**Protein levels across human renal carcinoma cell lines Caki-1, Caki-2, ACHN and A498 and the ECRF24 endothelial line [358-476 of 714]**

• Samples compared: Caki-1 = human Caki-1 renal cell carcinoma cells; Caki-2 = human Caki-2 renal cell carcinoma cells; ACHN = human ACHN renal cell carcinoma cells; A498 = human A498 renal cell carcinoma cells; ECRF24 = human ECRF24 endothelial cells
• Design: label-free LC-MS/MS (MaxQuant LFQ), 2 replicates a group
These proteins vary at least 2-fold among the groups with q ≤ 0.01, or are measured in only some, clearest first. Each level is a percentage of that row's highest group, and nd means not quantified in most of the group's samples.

• NEXN (Nexilin): Caki-1 = nd, Caki-2 = 21, ACHN = 100, A498 = 48, ECRF24 = nd
• TYMS (Thymidylate synthase): Caki-1 = 100, Caki-2 = 50, ACHN = 49, A498 = 32, ECRF24 = 59
• GLG1 (Golgi apparatus protein 1): Caki-1 = 100, Caki-2 = 20, ACHN = 43, A498 = 80, ECRF24 = 61
• TIGAR (Fructose-2,6-bisphosphatase TIGAR): Caki-1 = 51, Caki-2 = 24, ACHN = 100, A498 = 20, ECRF24 = 30
• MET (Hepatocyte growth factor receptor): Caki-1 = 28, Caki-2 = 48, ACHN = 24, A498 = 100, ECRF24 = nd
• AGRN (Agrin): Caki-1 = 23, Caki-2 = 100, ACHN = 53, A498 = 38, ECRF24 = nd
• YES1/FYN/LCK/… (Tyrosine-protein kinase Yes): Caki-1 = 47, Caki-2 = 80, ACHN = 26, A498 = 100, ECRF24 = 76
• P3H1 (Prolyl 3-hydroxylase 1): Caki-1 = 52, Caki-2 = 54, ACHN = 23, A498 = 92, ECRF24 = 100
• RHEB (GTP-binding protein Rheb): Caki-1 = 78, Caki-2 = 47, ACHN = 83, A498 = 100, ECRF24 = 32
• FKBP15 (FK506-binding protein 15): Caki-1 = 25, Caki-2 = 40, ACHN = 36, A498 = 100, ECRF24 = 52
• PGAM5 (Serine/threonine-protein phosphatase PGAM5, mitochondrial): Caki-1 = 61, Caki-2 = 45, ACHN = 100, A498 = 31, ECRF24 = 64
• DDT/DDTL (D-dopachrome decarboxylase): Caki-1 = 47, Caki-2 = 100, ACHN = 51, A498 = 71, ECRF24 = 26
• ALDOA/ALDOB (Fructose-bisphosphate aldolase A): Caki-1 = 39, Caki-2 = 100, ACHN = 53, A498 = 96, ECRF24 = 44
• SERPINH1 (Serpin H1): Caki-1 = 34, Caki-2 = nd, ACHN = 45, A498 = 100, ECRF24 = nd
• DBN1 (Drebrin): Caki-1 = 29, Caki-2 = 44, ACHN = 39, A498 = 42, ECRF24 = 100
• TBC1D5 (TBC1 domain family member 5): Caki-1 = nd, Caki-2 = 21, ACHN = 100, A498 = nd, ECRF24 = nd
• TNS3/TNS1 (Tensin-3): Caki-1 = 23, Caki-2 = 30, ACHN = 48, A498 = 100, ECRF24 = nd
• NR2F2/NR2F1 (COUP transcription factor 2): Caki-1 = 22, Caki-2 = nd, ACHN = nd, A498 = nd, ECRF24 = 100
• LNPEP (Leucyl-cystinyl aminopeptidase): Caki-1 = 54, Caki-2 = 52, ACHN = 100, A498 = 27, ECRF24 = 31
• MYDGF (Myeloid-derived growth factor): Caki-1 = 39, Caki-2 = 100, ACHN = 33, A498 = 57, ECRF24 = 95
• GLDC (Glycine dehydrogenase (decarboxylating), mitochondrial): Caki-1 = nd, Caki-2 = 100, ACHN = 28, A498 = nd, ECRF24 = nd
• PSME2 (Proteasome activator complex subunit 2): Caki-1 = 67, Caki-2 = 100, ACHN = 95, A498 = 85, ECRF24 = 26
• QPRT (Nicotinate-nucleotide pyrophosphorylase [carboxylating]): Caki-1 = 69, Caki-2 = 100, ACHN = 31, A498 = 71, ECRF24 = nd
• TGM2/TGM5 (Protein-glutamine gamma-glutamyltransferase 2): Caki-1 = 26, Caki-2 = 69, ACHN = 28, A498 = 41, ECRF24 = 100
• FKBP5 (Peptidyl-prolyl cis-trans isomerase FKBP5): Caki-1 = 41, Caki-2 = nd, ACHN = 50, A498 = 27, ECRF24 = 100
• FAS (Tumor necrosis factor receptor superfamily member 6): Caki-1 = 31, Caki-2 = 100, ACHN = 57, A498 = 41, ECRF24 = nd
• NUDCD2 (NudC domain-containing protein 2): Caki-1 = 51, Caki-2 = 100, ACHN = 39, A498 = 25, ECRF24 = 65
• APOBEC3B/APOBEC3A (DNA dC->dU-editing enzyme APOBEC-3B): Caki-1 = 30, Caki-2 = 100, ACHN = 48, A498 = 62, ECRF24 = nd
• PFKP (ATP-dependent 6-phosphofructokinase, platelet type): Caki-1 = 37, Caki-2 = 100, ACHN = 44, A498 = 51, ECRF24 = 43
• SRI (Sorcin): Caki-1 = 33, Caki-2 = 100, ACHN = 52, A498 = 74, ECRF24 = 49
• PLOD3 (Multifunctional procollagen lysine hydroxylase and glycosyltransferase LH3): Caki-1 = 30, Caki-2 = 48, ACHN = 30, A498 = 100, ECRF24 = 27
• PAFAH1B3 (Platelet-activating factor acetylhydrolase IB subunit alpha1): Caki-1 = 41, Caki-2 = 100, ACHN = 34, A498 = 48, ECRF24 = 67
• IDE (Insulin-degrading enzyme): Caki-1 = 67, Caki-2 = 74, ACHN = 100, A498 = 50, ECRF24 = 23
• PXDN (Peroxidasin homolog): Caki-1 = 23, Caki-2 = 50, ACHN = 27, A498 = 100, ECRF24 = nd
• GSTO1 (Glutathione S-transferase omega-1): Caki-1 = 87, Caki-2 = 30, ACHN = 100, A498 = 65, ECRF24 = 77
• IPO5 (Importin-5): Caki-1 = 100, Caki-2 = 57, ACHN = 77, A498 = 63, ECRF24 = 36
• SART3 (Spliceosome associated factor 3, U4/U6 recycling protein): Caki-1 = 44, Caki-2 = 27, ACHN = 100, A498 = 38, ECRF24 = 36
• FAM3C (Protein FAM3C): Caki-1 = 47, Caki-2 = 65, ACHN = 46, A498 = 100, ECRF24 = 25
• GDI1 (Rab GDP dissociation inhibitor alpha): Caki-1 = 54, Caki-2 = 84, ACHN = 31, A498 = 100, ECRF24 = 100
• CCDC47 (PAT complex subunit CCDC47): Caki-1 = 93, Caki-2 = 32, ACHN = 23, A498 = 60, ECRF24 = 100
• MYL6 (Myosin light polypeptide 6): Caki-1 = 39, Caki-2 = 100, ACHN = 99, A498 = 87, ECRF24 = 45
• GPI (Glucose-6-phosphate isomerase): Caki-1 = 49, Caki-2 = 100, ACHN = 40, A498 = 93, ECRF24 = 47
• EPS8L2 (Epidermal growth factor receptor kinase substrate 8-like protein 2): Caki-1 = 100, Caki-2 = 36, ACHN = 93, A498 = 56, ECRF24 = nd
• NSFL1C (NSFL1 cofactor p47): Caki-1 = 43, Caki-2 = 100, ACHN = 60, A498 = 37, ECRF24 = 96
• ERGIC1 (Endoplasmic reticulum-Golgi intermediate compartment protein 1): Caki-1 = 28, Caki-2 = 100, ACHN = 60, A498 = 84, ECRF24 = 47
• EEF1E1 (Eukaryotic translation elongation factor 1 epsilon-1): Caki-1 = 64, Caki-2 = 100, ACHN = 47, A498 = 32, ECRF24 = 78
• RAVER1 (Ribonucleoprotein PTB-binding 1): Caki-1 = 100, Caki-2 = 26, ACHN = 70, A498 = 76, ECRF24 = 85
• PPA2 (Inorganic pyrophosphatase 2, mitochondrial): Caki-1 = 41, Caki-2 = 28, ACHN = 69, A498 = 100, ECRF24 = 27
• GLYR1 (Cytokine-like nuclear factor N-PAC): Caki-1 = 30, Caki-2 = nd, ACHN = 40, A498 = 100, ECRF24 = 28
• MCU (Calcium uniporter protein, mitochondrial): Caki-1 = 45, Caki-2 = 100, ACHN = 31, A498 = 79, ECRF24 = 40
• MALT1 (Mucosa-associated lymphoid tissue lymphoma translocation protein 1): Caki-1 = 29, Caki-2 = nd, ACHN = 100, A498 = nd, ECRF24 = nd
• SLC25A3 (Solute carrier family 25 member 3): Caki-1 = 76, Caki-2 = 39, ACHN = 100, A498 = 40, ECRF24 = 46
• PRKACB (cAMP-dependent protein kinase catalytic subunit beta): Caki-1 = 27, Caki-2 = 44, ACHN = 33, A498 = 70, ECRF24 = 100
• RPAP3 (RNA polymerase II-associated protein 3): Caki-1 = 75, Caki-2 = nd, ACHN = 100, A498 = 27, ECRF24 = nd
• CBFB (Core-binding factor subunit beta): Caki-1 = 97, Caki-2 = 24, ACHN = 100, A498 = 35, ECRF24 = 71
• TRIM47 (E3 ubiquitin-protein ligase TRIM47): Caki-1 = 29, Caki-2 = 57, ACHN = 47, A498 = 100, ECRF24 = 80
• ATL3 (Atlastin-3): Caki-1 = 41, Caki-2 = 91, ACHN = 29, A498 = 67, ECRF24 = 100
• DNAJA2 (DnaJ homolog subfamily A member 2): Caki-1 = 100, Caki-2 = 28, ACHN = 68, A498 = 63, ECRF24 = 48
• MSN (Moesin): Caki-1 = 54, Caki-2 = 52, ACHN = 37, A498 = 64, ECRF24 = 100
• IRF2BP2 (Interferon regulatory factor 2-binding protein 2): Caki-1 = 58, Caki-2 = 76, ACHN = 35, A498 = 100, ECRF24 = 30
• PDHA1/PDHA2 (Pyruvate dehydrogenase E1 component subunit alpha, somatic form, mitochondrial): Caki-1 = 41, Caki-2 = 70, ACHN = 65, A498 = 28, ECRF24 = 100
• ARF6 (ADP-ribosylation factor 6): Caki-1 = 58, Caki-2 = 97, ACHN = 100, A498 = 83, ECRF24 = 28
• HSP90AA1/HSP90AA2P/HSP90AA5P/… (Heat shock protein HSP 90-alpha): Caki-1 = 100, Caki-2 = 75, ACHN = 75, A498 = 50, ECRF24 = 40
• MARS1 (Methionine--tRNA ligase, cytoplasmic): Caki-1 = 74, Caki-2 = 100, ACHN = 69, A498 = 33, ECRF24 = 94
• TUBB3 (Tubulin beta-3 chain): Caki-1 = 40, Caki-2 = 34, ACHN = 100, A498 = 38, ECRF24 = 57
• NAA25 (N-alpha-acetyltransferase 25, NatB auxiliary subunit): Caki-1 = 27, Caki-2 = nd, ACHN = 95, A498 = nd, ECRF24 = 100
• CDC37 (Hsp90 co-chaperone Cdc37): Caki-1 = 100, Caki-2 = 35, ACHN = 59, A498 = 74, ECRF24 = 76
• RIC8A/RIC8B (Chaperone Ric-8A): Caki-1 = 82, Caki-2 = 45, ACHN = 50, A498 = 100, ECRF24 = 35
• UBE2N/UBE2NL (Ubiquitin-conjugating enzyme E2 N): Caki-1 = 100, Caki-2 = 43, ACHN = 89, A498 = 40, ECRF24 = 63
• RAD23B (UV excision repair protein RAD23 homolog B): Caki-1 = 56, Caki-2 = 80, ACHN = 75, A498 = 100, ECRF24 = 36
• CTSZ (Cathepsin Z): Caki-1 = 45, Caki-2 = 29, ACHN = 100, A498 = 27, ECRF24 = 36
• PARVA (Alpha-parvin): Caki-1 = 100, Caki-2 = 83, ACHN = 94, A498 = 26, ECRF24 = 91
• SDC2 (Syndecan-2): Caki-1 = 100, Caki-2 = 25, ACHN = 55, A498 = nd, ECRF24 = nd
• PEBP1 (Phosphatidylethanolamine-binding protein 1): Caki-1 = 83, Caki-2 = 57, ACHN = 100, A498 = 39, ECRF24 = 87
• ACTN4/ACTN3 (Alpha-actinin-4): Caki-1 = 46, Caki-2 = 100, ACHN = 51, A498 = 67, ECRF24 = 40
• SERPINB1/SERPINI2 (Leukocyte elastase inhibitor): Caki-1 = 86, Caki-2 = 88, ACHN = 73, A498 = 100, ECRF24 = 28
• SPTLC1 (Serine palmitoyltransferase 1): Caki-1 = 26, Caki-2 = 58, ACHN = 46, A498 = 100, ECRF24 = 47
• ACLY (ATP-citrate synthase): Caki-1 = 60, Caki-2 = 51, ACHN = 99, A498 = 100, ECRF24 = 39
• PPP1R13L (RelA-associated inhibitor): Caki-1 = 38, Caki-2 = 57, ACHN = 35, A498 = 100, ECRF24 = 78
• PEPD (Xaa-Pro dipeptidase): Caki-1 = 36, Caki-2 = 49, ACHN = 57, A498 = 50, ECRF24 = 100
• PGM2 (Phosphopentomutase): Caki-1 = 62, Caki-2 = 28, ACHN = 42, A498 = 26, ECRF24 = 100
• ENAH/EVL (Protein enabled homolog): Caki-1 = 48, Caki-2 = 40, ACHN = 100, A498 = 65, ECRF24 = 27
• CTSD (Cathepsin D): Caki-1 = 100, Caki-2 = 70, ACHN = 64, A498 = 84, ECRF24 = 34
• AK2 (Adenylate kinase 2, mitochondrial): Caki-1 = 100, Caki-2 = 39, ACHN = 51, A498 = 38, ECRF24 = 65
• IMPDH2 (Inosine-5'-monophosphate dehydrogenase 2): Caki-1 = 100, Caki-2 = 95, ACHN = 77, A498 = 39, ECRF24 = 95
• RCN1 (Reticulocalbin-1): Caki-1 = 65, Caki-2 = 35, ACHN = 52, A498 = 100, ECRF24 = 84
• NT5C3A (Cytosolic 5'-nucleotidase 3A): Caki-1 = 44, Caki-2 = 65, ACHN = 39, A498 = 100, ECRF24 = 26
• IFI16 (Gamma-interferon-inducible protein 16): Caki-1 = nd, Caki-2 = nd, ACHN = 31, A498 = 31, ECRF24 = 100
• SND1 (Staphylococcal nuclease domain-containing protein 1): Caki-1 = 85, Caki-2 = 59, ACHN = 68, A498 = 100, ECRF24 = 42
• SFXN1 (Sideroflexin-1): Caki-1 = 36, Caki-2 = 100, ACHN = 47, A498 = 45, ECRF24 = 57
• NR3C1 (Glucocorticoid receptor): Caki-1 = 54, Caki-2 = 26, ACHN = nd, A498 = 100, ECRF24 = nd
• IDH2 (Isocitrate dehydrogenase [NADP], mitochondrial): Caki-1 = 26, Caki-2 = 40, ACHN = 53, A498 = 100, ECRF24 = 38
• TSFM (Elongation factor Ts, mitochondrial): Caki-1 = 52, Caki-2 = 50, ACHN = 100, A498 = 30, ECRF24 = 61
• DNAJB1 (DnaJ homolog subfamily B member 1): Caki-1 = 56, Caki-2 = 100, ACHN = 36, A498 = 86, ECRF24 = 53
• TMPO (Lamina-associated polypeptide 2, isoform alpha): Caki-1 = 88, Caki-2 = 72, ACHN = 100, A498 = 47, ECRF24 = 41
• AP2A1 (AP-2 complex subunit alpha-1): Caki-1 = 37, Caki-2 = 100, ACHN = 42, A498 = 95, ECRF24 = 61
• PAIP2 (Polyadenylate-binding protein-interacting protein 2): Caki-1 = 100, Caki-2 = 61, ACHN = 37, A498 = 36, ECRF24 = 27
• RALB (Ras-related protein Ral-B): Caki-1 = 35, Caki-2 = 76, ACHN = 67, A498 = 100, ECRF24 = 99
• GNA11/GNAQ/GNA14 (Guanine nucleotide-binding protein subunit alpha-11): Caki-1 = 33, Caki-2 = 35, ACHN = 42, A498 = 85, ECRF24 = 100
• YWHAQ (14-3-3 protein theta): Caki-1 = 36, Caki-2 = 59, ACHN = 44, A498 = 100, ECRF24 = 47
• HSD17B12 (Very-long-chain 3-oxoacyl-CoA reductase): Caki-1 = 43, Caki-2 = 30, ACHN = 52, A498 = 100, ECRF24 = 44
• LOXL2 (Lysyl oxidase homolog 2): Caki-1 = 27, Caki-2 = 35, ACHN = 48, A498 = 100, ECRF24 = 81
• FHL1 (Four and a half LIM domains protein 1): Caki-1 = 55, Caki-2 = 100, ACHN = 32, A498 = 43, ECRF24 = 47
• COBLL1 (Cordon-bleu protein-like 1): Caki-1 = 30, Caki-2 = 100, ACHN = 33, A498 = nd, ECRF24 = nd
• CDK1/CDK3/CDK15/… (Cyclin-dependent kinase 1): Caki-1 = 100, Caki-2 = 40, ACHN = 72, A498 = 46, ECRF24 = 63
• UBE2O ((E3-independent) E2 ubiquitin-conjugating enzyme): Caki-1 = 56, Caki-2 = 100, ACHN = 31, A498 = 82, ECRF24 = 34
• HEXIM1 (Protein HEXIM1): Caki-1 = 100, Caki-2 = 32, ACHN = 63, A498 = 33, ECRF24 = nd
• SPP1 (Osteopontin): Caki-1 = nd, Caki-2 = 100, ACHN = 29, A498 = 46, ECRF24 = nd
• PIN4 (Peptidyl-prolyl cis-trans isomerase NIMA-interacting 4): Caki-1 = 95, Caki-2 = 82, ACHN = 29, A498 = nd, ECRF24 = 100
• DARS1 (Aspartate--tRNA ligase, cytoplasmic): Caki-1 = 44, Caki-2 = 100, ACHN = 80, A498 = 77, ECRF24 = 42
• FLOT1 (Flotillin-1): Caki-1 = 33, Caki-2 = 100, ACHN = 49, A498 = 36, ECRF24 = 94
• FARSA (Phenylalanine--tRNA ligase alpha subunit): Caki-1 = 100, Caki-2 = 76, ACHN = 72, A498 = 33, ECRF24 = 85
• GCN1 (Stalled ribosome sensor GCN1): Caki-1 = 57, Caki-2 = 62, ACHN = 100, A498 = 44, ECRF24 = 39
• UBE2C (Ubiquitin-conjugating enzyme E2 C): Caki-1 = 57, Caki-2 = 100, ACHN = 40, A498 = 41, ECRF24 = 31
• FSCN1 (Fascin): Caki-1 = 51, Caki-2 = 100, ACHN = 88, A498 = 52, ECRF24 = 39
• FAHD1 (Oxaloacetate tautomerase FAHD1, mitochondrial): Caki-1 = 36, Caki-2 = 100, ACHN = 73, A498 = 32, ECRF24 = 83
• PLIN3 (Perilipin-3): Caki-1 = 41, Caki-2 = 98, ACHN = 59, A498 = 100, ECRF24 = 54
• SDF4 (45 kDa calcium-binding protein): Caki-1 = 100, Caki-2 = 88, ACHN = 79, A498 = 58, ECRF24 = 28
• CYB5A (Cytochrome b5): Caki-1 = 63, Caki-2 = 34, ACHN = 100, A498 = 66, ECRF24 = nd